Title: Leaf proteome of two kale cultivars (Brassica oleracea var. sabellica) at end of day and end of night under LED lighting [1-117 of 234]

Two kale cultivars, K3 and K9, were grown indoors under LED light at several light intensities. Whole leaves were harvested just before lights-off (ZT11, end of the day) and just before lights-on (ZT23, end of the night), and their proteins were measured. Each group combines plants from all the light intensities, so the profile contrasts cultivar and time of day rather than light dose. Proteins were identified against the reference proteome of a different Brassica oleracea variety, so sequence differences between cultivars can affect which peptides are matched.

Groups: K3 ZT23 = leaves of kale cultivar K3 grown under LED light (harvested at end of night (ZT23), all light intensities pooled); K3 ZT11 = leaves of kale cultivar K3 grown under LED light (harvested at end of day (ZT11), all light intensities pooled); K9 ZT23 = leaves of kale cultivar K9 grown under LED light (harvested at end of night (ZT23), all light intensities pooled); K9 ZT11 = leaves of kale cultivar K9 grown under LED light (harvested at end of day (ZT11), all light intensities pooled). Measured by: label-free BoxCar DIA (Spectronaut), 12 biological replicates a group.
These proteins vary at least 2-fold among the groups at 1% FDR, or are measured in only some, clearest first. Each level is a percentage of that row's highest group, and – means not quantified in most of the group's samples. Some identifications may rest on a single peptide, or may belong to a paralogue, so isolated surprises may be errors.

Protein FATTY ACID EXPORT 1, chloroplastic (A0A0D3DTW6): K3 ZT23 = <1, K3 ZT11 = <1, K9 ZT23 = 94, K9 ZT11 = 100; Superoxide dismutase (A0A0D3DYD4): K3 ZT23 = 2, K3 ZT11 = 1, K9 ZT23 = 100, K9 ZT11 = 52; DUF3700 domain-containing protein (A0A0D3CJW9): K3 ZT23 = 60, K3 ZT11 = 10, K9 ZT23 = 100, K9 ZT11 = <1; Water-soluble chlorophyll protein (A0A0D2ZQS5): K3 ZT23 = 6, K3 ZT11 = 3, K9 ZT23 = 100, K9 ZT11 = 46; ATP phosphoribosyltransferase (A0A0D3BUY5): K3 ZT23 = 1, K3 ZT11 = <1, K9 ZT23 = 100, K9 ZT11 = 46; CCR4-NOT transcription complex subunit 3 (A0A0D3B1S1): K3 ZT23 = <1, K3 ZT11 = <1, K9 ZT23 = 100, K9 ZT11 = –; Formylglycinamide ribonucleotide amidotransferase (A0A0D3D0L4): K3 ZT23 = 36, K3 ZT11 = <1, K9 ZT23 = 100, K9 ZT11 = 25; Sucrose synthase (A0A0D3CWW7): K3 ZT23 = <1, K3 ZT11 = <1, K9 ZT23 = 100, K9 ZT11 = 58; 3-oxoacyl-[acyl-carrier-protein] reductase (A0A0D3B0F5): K3 ZT23 = 100, K3 ZT11 = –, K9 ZT23 = 69, K9 ZT11 = <1; Non-specific serine/threonine protein kinase (A0A0D3CLE6): K3 ZT23 = 100, K3 ZT11 = <1, K9 ZT23 = 81, K9 ZT11 = <1; LRRNT_2 domain-containing protein (A0A0D3CKY1): K3 ZT23 = 95, K3 ZT11 = 100, K9 ZT23 = 24, K9 ZT11 = 26; Protein LURP-one-related 15 (A0A0D3AHC7): K3 ZT23 = 100, K3 ZT11 = <1, K9 ZT23 = 40, K9 ZT11 = 1; Alpha-ketoglutarate-dependent dioxygenase AlkB-like domain-containing protein (A0A0D3CA81): K3 ZT23 = 100, K3 ZT11 = <1, K9 ZT23 = 60, K9 ZT11 = 13; Uncharacterized protein (A0A0D3DXQ9): K3 ZT23 = –, K3 ZT11 = –, K9 ZT23 = 100, K9 ZT11 = <1; Kinesin motor domain-containing protein (A0A0D3BCB4): K3 ZT23 = 51, K3 ZT11 = <1, K9 ZT23 = 80, K9 ZT11 = 100; NAC-A/B domain-containing protein (A0A0D3B801): K3 ZT23 = 68, K3 ZT11 = <1, K9 ZT23 = 100, K9 ZT11 = 2; EXS domain-containing protein (A0A0D3C9Z8): K3 ZT23 = 9, K3 ZT11 = 7, K9 ZT23 = 100, K9 ZT11 = 77.
Ribosome assembly factor mrt4 (A0A0D3BI75): K3 ZT23 = 90, K3 ZT11 = <1, K9 ZT23 = 100, K9 ZT11 = 37; Uncharacterized protein (A0A0D3DE75): K3 ZT23 = 22, K3 ZT11 = 17, K9 ZT23 = 99, K9 ZT11 = 100; Aspartate--tRNA ligase (A0A0D3A2X9): K3 ZT23 = 97, K3 ZT11 = 100, K9 ZT23 = 28, K9 ZT11 = 27; Uroporphyrinogen_deCOase domain-containing protein (A0A0D3BNX8): K3 ZT23 = 100, K3 ZT11 = 34, K9 ZT23 = 10, K9 ZT11 = <1; RNA helicase (A0A0D3B952): K3 ZT23 = –, K3 ZT11 = <1, K9 ZT23 = 100, K9 ZT11 = 74; DUF7795 domain-containing protein (A0A0D3BG07): K3 ZT23 = <1, K3 ZT11 = –, K9 ZT23 = 100, K9 ZT11 = <1; DUF1995 domain-containing protein (A0A0D3E138): K3 ZT23 = 4, K3 ZT11 = <1, K9 ZT23 = 100, K9 ZT11 = <1; GYF domain-containing protein (A0A0D3BID4): K3 ZT23 = 3, K3 ZT11 = <1, K9 ZT23 = 100, K9 ZT11 = 5; rRNA biogenesis protein RRP5 (A0A0D3CL10): K3 ZT23 = <1, K3 ZT11 = <1, K9 ZT23 = 100, K9 ZT11 = <1; Uncharacterized protein (A0A0D3A281): K3 ZT23 = 7, K3 ZT11 = 2, K9 ZT23 = 100, K9 ZT11 = 19; Fatty acyl-CoA reductase (A0A0D3BLK5): K3 ZT23 = 3, K3 ZT11 = <1, K9 ZT23 = 100, K9 ZT11 = <1; 2-C-methyl-D-erythritol 2,4-cyclodiphosphate synthase (A0A0D3E415): K3 ZT23 = 14, K3 ZT11 = 1, K9 ZT23 = 100, K9 ZT11 = 72; Aspartyl-tRNA synthetase (A0A0D3A3L5): K3 ZT23 = 16, K3 ZT11 = 13, K9 ZT23 = 100, K9 ZT11 = 58; 50S ribosomal protein L35 (A0A0D3C1N7): K3 ZT23 = 87, K3 ZT11 = 100, K9 ZT23 = 29, K9 ZT11 = 31; glutathione transferase (A0A0D3DY61): K3 ZT23 = 82, K3 ZT11 = 100, K9 ZT23 = 18, K9 ZT11 = 5; DEK_C domain-containing protein (A0A0D3EBG7): K3 ZT23 = 57, K3 ZT11 = <1, K9 ZT23 = 84, K9 ZT11 = 100; Hydrolase_4 domain-containing protein (A0A0D3EE33): K3 ZT23 = <1, K3 ZT11 = <1, K9 ZT23 = 100, K9 ZT11 = <1.
Tudor domain-containing protein (A0A0D3DX21): K3 ZT23 = 99, K3 ZT11 = <1, K9 ZT23 = 73, K9 ZT11 = 100; Calnexin homolog (A0A0D3BG01): K3 ZT23 = 77, K3 ZT11 = <1, K9 ZT23 = 100, K9 ZT11 = 33; PDZ domain-containing protein (A0A0D3E6V0): K3 ZT23 = 83, K3 ZT11 = 100, K9 ZT23 = 25, K9 ZT11 = 29; non-specific serine/threonine protein kinase (A0A0D3AJX7): K3 ZT23 = 14, K3 ZT11 = 1, K9 ZT23 = 100, K9 ZT11 = 36; Sod_Cu domain-containing protein (A0A0D3E3S9): K3 ZT23 = 100, K3 ZT11 = 48, K9 ZT23 = 39, K9 ZT11 = 11; Plastocyanin (A0A0D3D118): K3 ZT23 = 100, K3 ZT11 = 1, K9 ZT23 = 30, K9 ZT11 = 1; 1-phosphatidylinositol 4-kinase (A0A0D3CFT0): K3 ZT23 = 75, K3 ZT11 = 10, K9 ZT23 = 100, K9 ZT11 = <1; Usp domain-containing protein (A0A0D3CTQ3): K3 ZT23 = 70, K3 ZT11 = 100, K9 ZT23 = 34, K9 ZT11 = 41; O-phosphoserine phosphohydrolase (A0A0D3CBA3): K3 ZT23 = 35, K3 ZT11 = 34, K9 ZT23 = 97, K9 ZT11 = 100; Uncharacterized protein (A0A0D3DG06): K3 ZT23 = 57, K3 ZT11 = 3, K9 ZT23 = 100, K9 ZT11 = 4; RRM domain-containing protein (A0A0D3BEU6): K3 ZT23 = 100, K3 ZT11 = 2, K9 ZT23 = 41, K9 ZT11 = 2; Rubisco accumulation factor 1 C-terminal domain-containing protein (A0A0D3AFM8): K3 ZT23 = 100, K3 ZT11 = 83, K9 ZT23 = 47, K9 ZT11 = 39; Peroxin-14 (A0A0D3BFM5): K3 ZT23 = 20, K3 ZT11 = 3, K9 ZT23 = 100, K9 ZT11 = 12; Copper transporter (A0A0D3AK77): K3 ZT23 = 100, K3 ZT11 = 1, K9 ZT23 = 9, K9 ZT11 = 4; Glycerophosphodiester phosphodiesterase (A0A0D3CY53): K3 ZT23 = 7, K3 ZT11 = 3, K9 ZT23 = 100, K9 ZT11 = 7; Protein MOR1 (A0A0D3B512): K3 ZT23 = 23, K3 ZT11 = 3, K9 ZT23 = 100, K9 ZT11 = 13; Ferritin (A0A0D3CU21): K3 ZT23 = 6, K3 ZT11 = 4, K9 ZT23 = 78, K9 ZT11 = 100.
RRM domain-containing protein (A0A0D3AB14): K3 ZT23 = 46, K3 ZT11 = 22, K9 ZT23 = 100, K9 ZT11 = 2; LRRNT_2 domain-containing protein (A0A0D3CS06): K3 ZT23 = 38, K3 ZT11 = 16, K9 ZT23 = 100, K9 ZT11 = 77; Structural constituent of ribosome (A0A0D3AIW8): K3 ZT23 = 47, K3 ZT11 = 2, K9 ZT23 = 100, K9 ZT11 = 80; 15-cis-phytoene synthase (A0A0D3AJG7): K3 ZT23 = 100, K3 ZT11 = 22, K9 ZT23 = 25, K9 ZT11 = 7; Mitochondrial import inner membrane translocase subunit TIM22 (A0A0D3A6Q0): K3 ZT23 = 100, K3 ZT11 = 11, K9 ZT23 = 12, K9 ZT11 = 8; Peptidase A1 domain-containing protein (A0A0D3EGD3): K3 ZT23 = 22, K3 ZT11 = 30, K9 ZT23 = 88, K9 ZT11 = 100; Nuclear pore complex protein NUP58 (A0A0D3A1E9): K3 ZT23 = 96, K3 ZT11 = 2, K9 ZT23 = 81, K9 ZT11 = 100; RNA helicase (A0A0D3D207): K3 ZT23 = 13, K3 ZT11 = 4, K9 ZT23 = 100, K9 ZT11 = 7; Xyloglucan endotransglucosylase/hydrolase (A0A0D3DGZ0): K3 ZT23 = 20, K3 ZT11 = 47, K9 ZT23 = 54, K9 ZT11 = 100; phosphoethanolamine N-methyltransferase (A0A0D3CWV5): K3 ZT23 = 17, K3 ZT11 = 11, K9 ZT23 = 100, K9 ZT11 = 63; Uncharacterized protein (A0A0D3DR67): K3 ZT23 = 100, K3 ZT11 = 5, K9 ZT23 = 18, K9 ZT11 = 5; Aldo_ket_red domain-containing protein (A0A0D3BR43): K3 ZT23 = 100, K3 ZT11 = 62, K9 ZT23 = 28, K9 ZT11 = 17; Protein kinase domain-containing protein (A0A0D3D9Y1): K3 ZT23 = 100, K3 ZT11 = 6, K9 ZT23 = 38, K9 ZT11 = 46; Uncharacterized protein (A0A0D2ZQS7): K3 ZT23 = –, K3 ZT11 = 7, K9 ZT23 = 61, K9 ZT11 = 100; Methionine aminopeptidase (A0A0D3DPH2): K3 ZT23 = 96, K3 ZT11 = 100, K9 ZT23 = 42, K9 ZT11 = 40; DUF538 domain-containing protein (A0A0D3ASB9): K3 ZT23 = 25, K3 ZT11 = 33, K9 ZT23 = 92, K9 ZT11 = 100; Mitochondrial glycoprotein family protein (A0A0D3AZD6): K3 ZT23 = 24, K3 ZT11 = 15, K9 ZT23 = 100, K9 ZT11 = 40.
Glucan endo-1,3-beta-D-glucosidase (A0A0D3CM29): K3 ZT23 = 39, K3 ZT11 = 35, K9 ZT23 = 100, K9 ZT11 = 98; Smr domain-containing protein (A0A0D3DM81): K3 ZT23 = 100, K3 ZT11 = 80, K9 ZT23 = 53, K9 ZT11 = 39; CRM domain-containing protein (A0A0D3DIE3): K3 ZT23 = 100, K3 ZT11 = 3, K9 ZT23 = 21, K9 ZT11 = 9; Epimerase domain-containing protein (A0A0D3C8S1): K3 ZT23 = 100, K3 ZT11 = 66, K9 ZT23 = 21, K9 ZT11 = 14; Ferritin (A0A0D3AZA1): K3 ZT23 = 59, K3 ZT11 = 100, K9 ZT23 = 27, K9 ZT11 = 26; Ketoreductase domain-containing protein (A0A0D2ZPF8): K3 ZT23 = 89, K3 ZT11 = 100, K9 ZT23 = 6, K9 ZT11 = 5; Lactamase_B domain-containing protein (A0A0D3BB62): K3 ZT23 = 27, K3 ZT11 = 43, K9 ZT23 = 100, K9 ZT11 = 87; Uncharacterized protein (A0A0D3DCF2): K3 ZT23 = 32, K3 ZT11 = 6, K9 ZT23 = 100, K9 ZT11 = 7; Vesicle tethering protein Uso1/P115-like head domain-containing protein (A0A0D3DBB2): K3 ZT23 = 16, K3 ZT11 = 10, K9 ZT23 = 50, K9 ZT11 = 100; GBF-interacting protein 1 N-terminal domain-containing protein (A0A0D3C428): K3 ZT23 = 42, K3 ZT11 = 33, K9 ZT23 = 100, K9 ZT11 = 8; Carboxypeptidase (A0A0D3B095): K3 ZT23 = 8, K3 ZT11 = –, K9 ZT23 = 100, K9 ZT11 = 65; Uncharacterized protein (A0A0D3DE76): K3 ZT23 = 40, K3 ZT11 = 41, K9 ZT23 = 87, K9 ZT11 = 100; Protein kinase domain-containing protein (A0A0D3BUJ4): K3 ZT23 = 100, K3 ZT11 = 6, K9 ZT23 = 27, K9 ZT11 = 5; Bet_v_1 domain-containing protein (A0A0D3APR4): K3 ZT23 = 84, K3 ZT11 = 100, K9 ZT23 = 26, K9 ZT11 = 41; DNA repair RAD52-like protein 1, mitochondrial (A0A0D3CXC8): K3 ZT23 = 45, K3 ZT11 = 42, K9 ZT23 = 100, K9 ZT11 = 85; Ribosome biogenesis regulatory protein (A0A0D3B5I5): K3 ZT23 = 32, K3 ZT11 = 8, K9 ZT23 = 100, K9 ZT11 = 24; Usp domain-containing protein (A0A0D3A6W8): K3 ZT23 = 36, K3 ZT11 = 9, K9 ZT23 = 100, K9 ZT11 = 42.
Superoxide dismutase (A0A0D3B410): K3 ZT23 = 85, K3 ZT11 = 15, K9 ZT23 = 100, K9 ZT11 = 49; Purple acid phosphatase (A0A0D3DPQ6): K3 ZT23 = 33, K3 ZT11 = 38, K9 ZT23 = 88, K9 ZT11 = 100; Peroxidase (A0A0D3BSA2): K3 ZT23 = 99, K3 ZT11 = 100, K9 ZT23 = 24, K9 ZT11 = –; Actin-related protein 7 (A0A0D3CV18): K3 ZT23 = 100, K3 ZT11 = 30, K9 ZT23 = 19, K9 ZT11 = 7; TCTP domain-containing protein (A0A0D3BBN6): K3 ZT23 = 71, K3 ZT11 = 100, K9 ZT23 = 36, K9 ZT11 = 41; Endo/exonuclease/phosphatase domain-containing protein (A0A0D3CIV4): K3 ZT23 = 31, K3 ZT11 = 29, K9 ZT23 = 89, K9 ZT11 = 100; ArsA_ATPase domain-containing protein (A0A0D3CLG9): K3 ZT23 = 92, K3 ZT11 = 100, K9 ZT23 = 49, K9 ZT11 = 54; Malate dehydrogenase (A0A0D3AL91): K3 ZT23 = 100, K3 ZT11 = 68, K9 ZT23 = 32, K9 ZT11 = –; Alkaline/neutral invertase (A0A0D3CCH1): K3 ZT23 = 48, K3 ZT11 = 35, K9 ZT23 = 100, K9 ZT11 = 89; Alba domain-containing protein (A0A0D3CDW4): K3 ZT23 = 26, K3 ZT11 = 9, K9 ZT23 = 100, K9 ZT11 = 8; DJ-1/PfpI domain-containing protein (A0A0D3BMV1): K3 ZT23 = 100, K3 ZT11 = 97, K9 ZT23 = 34, K9 ZT11 = 38; Inosine/uridine-preferring nucleoside hydrolase domain-containing protein (A0A0D3EE94): K3 ZT23 = 100, K3 ZT11 = 83, K9 ZT23 = 34, K9 ZT11 = 44; Str_synth domain-containing protein (A0A0D3CU91): K3 ZT23 = 47, K3 ZT11 = 61, K9 ZT23 = 81, K9 ZT11 = 100; Glycosyltransferase (A0A0D3CCV6): K3 ZT23 = 43, K3 ZT11 = 52, K9 ZT23 = 100, K9 ZT11 = 96; Uncharacterized protein (A0A0D3B5B5): K3 ZT23 = 16, K3 ZT11 = 14, K9 ZT23 = 100, K9 ZT11 = 18; Lipoxygenase (A0A0D3CVH2): K3 ZT23 = 32, K3 ZT11 = 38, K9 ZT23 = 85, K9 ZT11 = 100; Cytochrome P450 (A0A0D3AXR9): K3 ZT23 = 41, K3 ZT11 = 32, K9 ZT23 = 90, K9 ZT11 = 100.
50S ribosomal protein L18 (A0A0D3CI42): K3 ZT23 = 100, K3 ZT11 = 59, K9 ZT23 = 46, K9 ZT11 = 35; L-ascorbate oxidase (A0A0D3AKB3): K3 ZT23 = 36, K3 ZT11 = 42, K9 ZT23 = 83, K9 ZT11 = 100; Xyloglucan endotransglucosylase/hydrolase (A0A0D3BEN4): K3 ZT23 = 42, K3 ZT11 = 62, K9 ZT23 = 81, K9 ZT11 = 100; MHD1 domain-containing protein (A0A0D3C243): K3 ZT23 = 67, K3 ZT11 = 16, K9 ZT23 = 100, K9 ZT11 = 13; Nop domain-containing protein (A0A0D3AX68): K3 ZT23 = 100, K3 ZT11 = 14, K9 ZT23 = 95, K9 ZT11 = 47; PPR_long domain-containing protein (A0A0D3CBJ8): K3 ZT23 = 24, K3 ZT11 = 23, K9 ZT23 = 100, K9 ZT11 = 12; Uncharacterized protein (A0A0D3D0Y9): K3 ZT23 = 69, K3 ZT11 = 100, K9 ZT23 = 20, K9 ZT11 = 26; SH3 domain-containing protein (A0A0D3DL96): K3 ZT23 = 75, K3 ZT11 = 11, K9 ZT23 = 100, K9 ZT11 = 61; Sulfotransferase (A0A0D3E5X4): K3 ZT23 = 100, K3 ZT11 = 83, K9 ZT23 = 38, K9 ZT11 = 31; Ribosomal_S10 domain-containing protein (A0A0D3EA36): K3 ZT23 = 22, K3 ZT11 = 18, K9 ZT23 = 100, K9 ZT11 = 41; Lipoxygenase (A0A0D2ZTZ5): K3 ZT23 = 40, K3 ZT11 = 48, K9 ZT23 = 92, K9 ZT11 = 100; Glutamine amidotransferase type-1 domain-containing protein (A0A0D3A332): K3 ZT23 = 40, K3 ZT11 = 48, K9 ZT23 = 79, K9 ZT11 = 100; DNA-directed RNA polymerase subunit beta (A0A0D3BKN9): K3 ZT23 = 55, K3 ZT11 = 19, K9 ZT23 = 100, K9 ZT11 = 36; Fe2OG dioxygenase domain-containing protein (A0A0D3DYQ2): K3 ZT23 = 100, K3 ZT11 = 91, K9 ZT23 = 38, K9 ZT11 = 45; Single-stranded DNA binding protein Ssb-like OB fold domain-containing protein (A0A0D3BSB8): K3 ZT23 = 30, K3 ZT11 = 13, K9 ZT23 = 100, K9 ZT11 = 98.

Several proteins are seen mainly in K9 at both harvest times, including the chloroplast fatty acid exporter FAX1, sucrose synthase and a water-soluble chlorophyll protein. Because these are near zero in K3, some of the contrast may reflect allelic sequence variants that match the reference proteome differently rather than true differences in amount. Other proteins follow time of day in both cultivars: a 3-oxoacyl-ACP reductase, a serine/threonine kinase, a NAC-domain protein and the ribosome assembly factor MRT4 are higher at the end of the night than at the end of the day.